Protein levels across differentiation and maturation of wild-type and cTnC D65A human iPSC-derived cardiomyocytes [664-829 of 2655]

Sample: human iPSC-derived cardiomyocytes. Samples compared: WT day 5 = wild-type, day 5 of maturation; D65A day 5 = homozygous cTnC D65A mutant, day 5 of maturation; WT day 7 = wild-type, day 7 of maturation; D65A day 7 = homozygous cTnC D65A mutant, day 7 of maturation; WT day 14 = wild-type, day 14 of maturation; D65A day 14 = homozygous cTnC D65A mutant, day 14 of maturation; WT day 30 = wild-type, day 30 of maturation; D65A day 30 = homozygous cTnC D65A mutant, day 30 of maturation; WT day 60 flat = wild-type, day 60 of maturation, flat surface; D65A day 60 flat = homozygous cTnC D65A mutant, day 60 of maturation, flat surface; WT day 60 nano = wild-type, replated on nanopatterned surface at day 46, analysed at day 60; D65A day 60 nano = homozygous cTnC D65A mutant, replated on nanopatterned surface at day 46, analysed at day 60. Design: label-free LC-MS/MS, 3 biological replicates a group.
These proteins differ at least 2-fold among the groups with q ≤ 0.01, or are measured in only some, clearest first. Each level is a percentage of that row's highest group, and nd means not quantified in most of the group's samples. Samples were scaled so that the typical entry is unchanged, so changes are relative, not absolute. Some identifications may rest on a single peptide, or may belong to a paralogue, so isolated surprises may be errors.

gene	protein id	description	WT day 5	D65A day 5	WT day 7	D65A day 7	WT day 14	D65A day 14	WT day 30	D65A day 30	WT day 60 flat	D65A day 60 flat	WT day 60 nano	D65A day 60 nano
TCF3	X6REB3	Transcription factor E2-alpha	62	32	100	27	nd	19	nd	nd	2	11	nd	nd
COL18A1	P39060	Collagen alpha-1(XVIII) chain	5	2	9	12	32	17	58	44	100	45	23	20
DGCR8	Q8WYQ5	Microprocessor complex subunit DGCR8	100	52	58	32	24	31	4	20	nd	20	3	16
CDC40	O60508	Pre-mRNA-processing factor 17	94	100	53	76	36	21	14	20	17	20	23	6
CWC27	Q6UX04	Spliceosome-associated protein CWC27 homolog	79	100	71	77	21	14	19	16	24	19	6	6
SYNE1	Q8NF91	Nesprin-1	10	13	10	35	25	50	100	54	91	99	55	62
ECH1	Q13011	Delta(3,5)-Delta(2,4)-dienoyl-CoA isomerase, mitochondrial	22	19	30	30	66	81	81	72	96	51	100	75
AKTIP	Q9H8T0	AKT-interacting protein	5	9	24	7	35	44	40	35	12	100	37	35
MDH2	P40926	Malate dehydrogenase, mitochondrial	15	17	15	23	43	61	58	41	100	40	65	56
CWF19L2	Q2TBE0	CWF19-like protein 2	89	83	100	61	23	23	13	9	4	9	6	7
HPF1	Q9NWY4	Histone PARylation factor 1	100	90	19	61	37	21	23	23	19	32	3	20
AHCTF1	Q8WYP5	Protein ELYS	27	100	11	71	20	7	6	4	6	5	2	3
PSAT1	Q9Y617	Phosphoserine aminotransferase	86	100	55	51	43	20	7	13	14	21	11	14
CAMK2B	Q13554	Calcium/calmodulin-dependent protein kinase type II subunit beta	11	10	18	18	37	28	66	77	87	100	49	70
ANXA6	P08133	Annexin A6	17	14	16	27	33	39	87	93	100	79	57	75
CEP55	Q53EZ4	Centrosomal protein of 55 kDa	100	87	68	55	6	14	15	16	nd	16	19	16
GPI	P06744	Glucose-6-phosphate isomerase	19	12	26	18	40	52	100	94	79	40	73	53
CNTFR	Q5T8H6	Ciliary neurotrophic factor receptor subunit alpha	72	100	77	76	43	97	nd	nd	nd	36	10	nd
PML	P29590	Protein PML	58	100	48	72	59	75	19	3	15	78	28	35
ACYP2	P14621	Acylphosphatase-2	nd	nd	2	4	10	40	76	54	100	29	40	59
LIMA1	Q9UHB6	LIM domain and actin-binding protein 1	67	100	74	87	96	49	3	4	48	12	13	33
RIT1	Q92963	GTP-binding protein Rit1	4	4	40	14	32	52	41	31	49	100	33	29
NUF2	Q9BZD4	Kinetochore protein Nuf2	39	100	17	35	8	7	nd	nd	nd	9	7	6
COL4A5	P29400	Collagen alpha-5(IV) chain	13	8	22	16	100	74	47	40	50	47	43	6
UCK2	A0A2R8Y653	Uridine/cytidine kinase	78	100	65	75	32	42	11	10	13	20	39	20
TIMELESS	Q9UNS1	Protein timeless homolog	95	100	97	28	30	6	8	10	nd	7	8	nd
DCTN5	I3L0U8	Dynactin subunit 5	9	5	39	15	nd	64	54	82	36	42	100	46
SYDE1	Q6ZW31	Rho GTPase-activating protein SYDE1	7	6	11	17	42	23	41	70	55	68	100	71
FTL	P02792	Ferritin light chain	58	100	29	59	32	5	nd	4	19	nd	8	15
ANXA2	P07355	Annexin A2	20	14	20	23	37	37	50	56	43	82	57	100
A0A0B4J2A0	A0A0B4J2A0	FGGY_N domain-containing protein	100	51	89	52	78	68	nd	13	13	20	18	9
IARS2	Q9NSE4	Isoleucine--tRNA ligase, mitochondrial	20	14	18	19	44	60	45	46	100	75	69	68
LAS1L	Q9Y4W2	Ribosomal biogenesis protein LAS1L	6	7	5	6	9	9	80	13	100	37	23	18
VPS37B	Q9H9H4	Vacuolar protein sorting-associated protein 37B	7	7	6	8	7	18	22	100	34	47	16	85
FCSK	Q8N0W3	L-fucose kinase	17	18	1	8	38	16	30	82	40	100	15	6
MYL9	P24844	Myosin regulatory light polypeptide 9	12	11	25	34	37	34	39	30	27	100	35	49
RAB6A	P20340	Ras-related protein Rab-6A	13	15	17	23	39	42	60	39	100	42	51	80
ZMYM4	Q5VZL5	Zinc finger MYM-type protein 4	72	100	56	33	5	8	21	9	5	4	10	13
CIP2A	A0A087X211	Protein CIP2A	100	95	51	63	8	6	18	11	15	11	12	13
ZFYVE16	Q7Z3T8	Zinc finger FYVE domain-containing protein 16	10	36	4	31	nd	17	100	47	88	16	66	75
MT-ATP6	P00846	ATP synthase F(0) complex subunit a	20	12	13	23	34	83	78	69	97	64	88	100
OPA3	Q9H6K4	Optic atrophy 3 protein	7	5	18	7	26	64	49	62	78	62	77	100
LGALS3	G3V3R6	Galectin	10	5	9	7	25	7	33	17	81	55	100	63
GCAT	O75600	2-amino-3-ketobutyrate coenzyme A ligase, mitochondrial	18	21	9	16	46	71	61	79	73	94	39	100
PCMTD1	Q96MG8	Protein-L-isoaspartate O-methyltransferase domain-containing protein 1	24	11	21	7	48	47	38	100	73	92	62	25
LDB1	Q86U70	LIM domain-binding protein 1	69	100	25	59	45	33	7	6	13	31	22	10
NQO1	P15559	NAD(P)H dehydrogenase [quinone] 1	56	45	100	29	18	13	11	4	11	23	19	11
WDR11	Q9BZH6	WD repeat-containing protein 11	76	51	100	63	84	18	5	14	4	31	12	14
CHAF1B	Q13112	Chromatin assembly factor 1 subunit B	100	93	62	60	28	17	36	19	36	9	30	17
PDGFRA	P16234	Platelet-derived growth factor receptor alpha	63	100	67	54	15	15	4	31	20	23	5	13
MYO1C	O00159	Unconventional myosin-Ic	19	15	30	32	56	71	73	90	85	73	100	68
DUSP3	P51452	Dual specificity protein phosphatase 3	12	8	9	21	33	24	100	48	100	48	53	58
PYGL	E9PK47	Alpha-1,4 glucan phosphorylase	12	7	10	11	21	18	56	48	100	51	53	44
MPI	P34949	Mannose-6-phosphate isomerase	24	18	20	22	45	51	100	77	91	61	53	53
RTN4IP1	Q8WWV3	NAD(P)H oxidoreductase RTN4IP1, mitochondrial	15	12	14	9	32	65	42	59	92	48	100	93
TBC1D24	Q9ULP9	TBC1 domain family member 24	nd	nd	nd	nd	4	5	4	4	100	nd	4	nd
ASPG	Q86U10	60 kDa lysophospholipase	7	3	nd	nd	nd	nd	44	100	35	25	nd	27
HAUS5	O94927	HAUS augmin-like complex subunit 5	80	50	100	55	44	51	9	49	4	54	7	7
PDZD11	Q5EBL8	PDZ domain-containing protein 11	8	50	34	35	7	2	100	34	nd	14	3	29
TARS2	Q9BW92	Threonine--tRNA ligase, mitochondrial	24	12	25	16	56	67	51	94	100	67	81	54
MAN2B2	Q9Y2E5	Epididymis-specific alpha-mannosidase	8	8	8	7	14	27	33	41	62	91	38	100
SNRNP40	Q96DI7	U5 small nuclear ribonucleoprotein 40 kDa protein	55	100	50	53	38	10	10	8	8	6	11	9
SMARCD1	Q96GM5	SWI/SNF-related matrix-associated actin-dependent regulator of chromatin subfamily D member 1	100	96	96	72	42	42	30	26	23	23	17	15
RBM3	P98179	RNA-binding protein 3	50	100	31	77	8	12	19	16	14	19	18	21
TSC22D3	Q99576	TSC22 domain family protein 3	nd	nd	6	4	10	20	81	55	100	36	33	46
TCEA1	A0A1W2PPZ5	Transcription elongation factor A protein 1	79	100	52	59	30	16	14	16	9	8	11	7
HAGH	H3BPQ4	Hydroxyacylglutathione hydrolase, mitochondrial	14	14	16	16	38	50	88	70	100	67	70	63
DDX41	Q9UJV9	Probable ATP-dependent RNA helicase DDX41	57	85	92	100	72	69	6	36	39	47	18	21
UTRN	P46939	Utrophin	12	17	61	37	100	62	68	52	32	40	60	56
CPNE5	Q9HCH3	Copine-5	3	5	nd	3	3	11	12	30	74	74	43	100
UGDH	O60701	UDP-glucose 6-dehydrogenase	89	99	100	97	95	58	15	25	8	28	8	19
RPUSD2	Q8IZ73	Pseudouridylate synthase RPUSD2	100	59	82	48	33	25	18	67	5	13	24	13
ARID1A	H0Y488	AT-rich interactive domain-containing protein 1A	73	100	31	91	35	12	9	9	14	18	5	7
PRKAR2A	P13861	cAMP-dependent protein kinase type II-alpha regulatory subunit	16	14	21	19	31	32	87	63	100	50	61	61
SULF1	Q8IWU6	Extracellular sulfatase Sulf-1	nd	3	9	nd	4	nd	29	26	11	100	12	63
PRKD1	F8WBA3	Serine/threonine-protein kinase	86	100	55	71	42	35	12	11	18	40	nd	7
F3	P13726	Tissue factor	58	9	100	46	97	56	nd	7	nd	nd	27	12
ARHGAP1	Q07960	Rho GTPase-activating protein 1	15	15	23	25	29	45	84	97	65	63	100	85
SDR39U1	Q9NRG7	Epimerase family protein SDR39U1	9	6	9	8	11	53	42	65	100	46	65	64
DECR2	Q9NUI1	Peroxisomal 2,4-dienoyl-CoA reductase [(3E)-enoyl-CoA-producing]	nd	nd	8	4	6	16	100	19	72	21	8	27
CAP2	P40123	Adenylyl cyclase-associated protein 2	12	14	11	24	17	31	96	69	100	75	61	95
ZPR1	H7BZM7	Zinc finger protein ZPR1	18	46	9	37	20	16	50	13	100	4	31	12
EXOSC3	Q9NQT5	Exosome complex component RRP40	100	63	91	40	21	15	14	4	nd	4	6	nd
RAB3IP	Q96QF0	Rab-3A-interacting protein	6	5	15	9	17	41	63	100	33	26	38	65
ACTN1	A0A7I2V4Y4	Alpha-actinin-1	14	12	16	28	26	22	49	40	63	94	97	100
SAMD9	Q5K651	Sterile alpha motif domain-containing protein 9	18	nd	34	8	14	100	16	23	4	31	27	nd
NOB1	Q9ULX3	RNA-binding protein NOB1	50	100	47	27	16	14	14	12	14	7	17	11
FGD6	Q6ZV73	FYVE, RhoGEF and PH domain-containing protein 6	100	92	98	9	11	7	10	nd	nd	11	13	9
VDAC2	A0A0A0MR02	Outer mitochondrial membrane protein porin 2	29	20	27	28	49	74	62	49	93	63	100	77
UBE2S	K7EPJ1	Ubiquitin-conjugating enzyme E2 S	100	36	45	22	15	12	nd	nd	nd	nd	6	nd
PPHLN1	Q8NEY8	Periphilin-1	69	100	89	59	45	43	29	30	28	10	13	20
RCOR2	Q8IZ40	REST corepressor 2	93	100	96	82	53	45	15	16	11	11	15	6
TUFT1	A6PVU8	Tuftelin	76	100	46	90	34	17	11	1	nd	nd	36	18
PRELP	P51888	Prolargin	nd	nd	nd	3	12	36	9	52	67	100	15	26
DUSP19	Q8WTR2	Dual specificity protein phosphatase 19	5	10	nd	7	14	32	82	92	100	66	80	87
MDK	P21741	Midkine	4	13	6	7	6	16	23	11	73	100	16	22
ZCCHC17	A0A087WYF0	Nucleolar protein of 40 kDa	26	100	9	4	5	2	nd	nd	6	nd	4	nd
TBX20	Q9UMR3	T-box transcription factor TBX20	4	4	15	15	6	31	66	56	100	29	22	28
SENP1	Q9P0U3	Sentrin-specific protease 1	73	100	72	54	32	16	26	13	15	8	13	nd
CAMK2A	A0A5F9ZHM9	Calcium/calmodulin-dependent protein kinase	7	6	nd	9	31	45	58	34	100	39	21	36
DIP2B	Q9P265	Disco-interacting protein 2 homolog B	6	13	15	16	27	23	38	42	100	63	24	24
COMTD1	Q86VU5	Catechol O-methyltransferase domain-containing protein 1	15	7	19	20	33	31	75	78	62	51	100	93
PARP4	Q9UKK3	Protein mono-ADP-ribosyltransferase PARP4	nd	nd	4	nd	nd	17	30	30	36	85	100	73
SUPT16H	Q9Y5B9	FACT complex subunit SPT16	100	75	85	78	70	78	15	17	16	29	13	12
PLEKHA2	Q9HB19	Pleckstrin homology domain-containing family A member 2	11	nd	14	11	100	96	78	39	100	64	96	53
SFSWAP	Q12872	Splicing factor, suppressor of white-apricot homolog	100	82	75	73	71	37	7	58	9	17	18	21
ABI2	Q9NYB9	Abl interactor 2	1	100	8	8	22	nd	16	nd	9	7	25	7
L1TD1	Q5T7N2	LINE-1 type transposase domain-containing protein 1	100	66	82	23	29	45	nd	6	nd	14	2	nd
UAP1L1	Q3KQV9	UDP-N-acetylhexosamine pyrophosphorylase-like protein 1	5	5	11	8	34	55	76	92	100	96	60	71
COQ9	O75208	Ubiquinone biosynthesis protein COQ9, mitochondrial	13	14	14	18	23	80	89	77	96	67	100	78
CA3	P07451	Carbonic anhydrase 3	20	25	34	100	80	29	25	16	5	9	36	4
KIN	O60870	DNA/RNA-binding protein KIN17	100	33	45	51	14	18	8	12	8	3	nd	7
ERLIN1	O75477	Erlin-1	71	70	76	60	100	20	2	23	3	46	55	11
ERCC6L	Q2NKX8	DNA excision repair protein ERCC-6-like	56	100	48	16	10	6	4	6	nd	15	nd	nd
PDP1	Q9P0J1	[Pyruvate dehydrogenase [acetyl-transferring]]-phosphatase 1, mitochondrial	21	23	13	22	36	41	34	49	100	96	98	91
CBR4	Q8N4T8	3-oxoacyl-[acyl-carrier-protein] reductase	2	4	nd	8	20	34	4	17	100	39	13	32
ACSL4	O60488	Long-chain-fatty-acid--CoA ligase 4	56	56	100	66	77	39	23	7	15	46	21	42
TPPP3	Q9BW30	Tubulin polymerization-promoting protein family member 3	23	37	9	33	80	100	2	nd	nd	nd	43	nd
POLD3	Q15054	DNA polymerase delta subunit 3	100	82	49	41	35	22	17	14	17	14	8	11
WDR54	Q9H977	WD repeat-containing protein 54	100	80	36	34	31	10	nd	5	17	7	6	nd
REEP2	Q9BRK0	Receptor expression-enhancing protein 2	16	11	26	6	6	33	48	67	34	13	100	80
CIAO2B	Q9Y3D0	Cytosolic iron-sulfur assembly component 2B	68	28	43	100	56	17	20	11	11	5	16	8
SFRP5	Q5T4F7	Secreted frizzled-related protein 5	nd	3	nd	1	4	6	nd	7	6	100	5	3
DYRK1A	A0A2R8Y6L5	Dual-specificity kinase	nd	100	nd	20	nd	nd	nd	2	23	13	nd	14
UMPS	P11172	Uridine 5'-monophosphate synthase	83	100	55	94	53	35	14	12	10	20	5	7
SGSH	P51688	N-sulphoglucosamine sulphohydrolase	17	10	17	11	15	25	39	53	37	71	37	100
CMC1	Q7Z7K0	COX assembly mitochondrial protein homolog	17	15	5	15	24	29	41	30	51	42	39	100
GNPDA2	Q8TDQ7	Glucosamine-6-phosphate deaminase 2	16	11	13	15	18	24	64	72	79	82	67	100
HECW2	Q9P2P5	E3 ubiquitin-protein ligase HECW2	2	nd	4	nd	nd	nd	86	6	33	8	39	100
BOP1	Q14137	Ribosome biogenesis protein BOP1	100	82	96	64	54	31	11	16	8	27	18	14
CLIC5	Q9NZA1	Chloride intracellular channel protein 5	10	12	12	13	12	8	76	54	100	72	65	74
ARSB	P15848	Arylsulfatase B	12	34	11	20	20	23	51	69	79	93	60	100
SALL2	Q9Y467	Sal-like protein 2	100	60	51	67	73	54	nd	nd	nd	12	nd	8
NOL6	Q9H6R4	Nucleolar protein 6	77	99	41	100	87	18	8	10	7	20	8	6
UBXN6	Q9BZV1	UBX domain-containing protein 6	20	11	21	11	23	39	100	40	84	39	38	47
SUPT6H	Q7KZ85	Transcription elongation factor SPT6	100	99	68	76	34	19	22	23	28	12	13	13
PFKM	P08237	ATP-dependent 6-phosphofructokinase, muscle type	13	17	7	21	23	30	55	39	100	53	35	73
ABCD1	P33897	ATP-binding cassette sub-family D member 1	13	8	12	22	39	29	100	90	30	69	49	82
SLC25A3	F8VVM2	Phosphate carrier protein, mitochondrial	23	5	25	16	76	100	38	51	77	60	59	46
SMC2	O95347	Structural maintenance of chromosomes protein 2	100	75	90	75	48	43	38	38	21	26	28	26
SIPA1L2	A0A6Q8PFQ0	Signal-induced proliferation-associated 1-like protein 2	13	9	31	12	27	34	96	73	50	78	96	100
GDE1	Q9NZC3	Glycerophosphodiester phosphodiesterase 1	nd	nd	5	7	7	27	93	31	100	22	40	38
RAVER2	Q9HCJ3	Ribonucleoprotein PTB-binding 2	85	66	nd	7	39	54	14	87	18	100	94	13
AIFM1	O95831	Apoptosis-inducing factor 1, mitochondrial	16	20	19	24	48	70	80	91	94	61	100	93
NEK7	Q8TDX7	Serine/threonine-protein kinase Nek7	19	23	3	5	22	17	47	29	69	52	50	100
MTA1	E7ESY4	Metastasis-associated protein MTA1	87	100	93	66	42	29	24	37	34	40	10	21
MCCC2	Q9HCC0	Methylcrotonoyl-CoA carboxylase beta chain, mitochondrial	11	16	8	9	18	38	48	60	97	58	80	100
SNRPG	Q49AN9	Small nuclear ribonucleoprotein G	77	56	96	67	97	40	48	100	6	72	29	49
CRB2	Q5IJ48	Protein crumbs homolog 2	40	84	20	100	21	28	6	19	10	5	10	2
SET	Q01105	Protein SET	71	57	100	46	34	18	23	29	15	17	23	12
PANK4	E9PHT6	4'-phosphopantetheine phosphatase	15	21	15	32	46	61	66	100	99	90	51	67
NFIB	A0A1B0GW37	Nuclear factor 1	nd	nd	nd	nd	13	20	29	40	51	100	28	37
CDKAL1	Q5VV42	Threonylcarbamoyladenosine tRNA methylthiotransferase	94	100	84	96	34	19	21	19	22	7	12	9
A0A3B3ITS5	A0A3B3ITS5	DNA polymerase alpha subunit B	73	100	90	49	19	13	13	23	14	14	13	13
SLC2A3	P11169	Solute carrier family 2, facilitated glucose transporter member 3	23	40	18	52	100	15	6	3	6	3	4	4
SEPTIN8	Q92599	Septin-8	22	21	42	28	49	45	100	82	57	66	55	58
GTF3C3	Q9Y5Q9	General transcription factor 3C polypeptide 3	81	53	100	60	48	52	13	28	12	38	16	9
CAPG	P40121	Macrophage-capping protein	38	100	26	28	29	14	3	7	16	15	12	15
ETHE1	O95571	Persulfide dioxygenase ETHE1, mitochondrial	8	13	23	7	78	76	64	60	100	97	69	98
PTBP1	P26599	Polypyrimidine tract-binding protein 1	59	57	100	51	43	21	16	22	11	18	18	15
CYB5R2	Q6BCY4	NADH-cytochrome b5 reductase 2	100	92	94	77	81	58	14	20	19	35	3	29
RFC3	P40938	Replication factor C subunit 3	37	100	33	45	30	16	nd	3	12	6	16	8
CAD	P27708	Multifunctional protein CAD	100	89	70	57	40	44	23	27	12	28	16	19
NDUFS7	F5H5N1	Complex I-20kD	16	12	24	15	31	39	72	80	80	43	100	58
IGF1R	C9J5X1	Tyrosine-protein kinase receptor	57	100	43	77	82	55	20	9	27	15	28	6
WDR43	Q15061	WD repeat-containing protein 43	100	70	16	50	18	16	14	8	16	6	4	7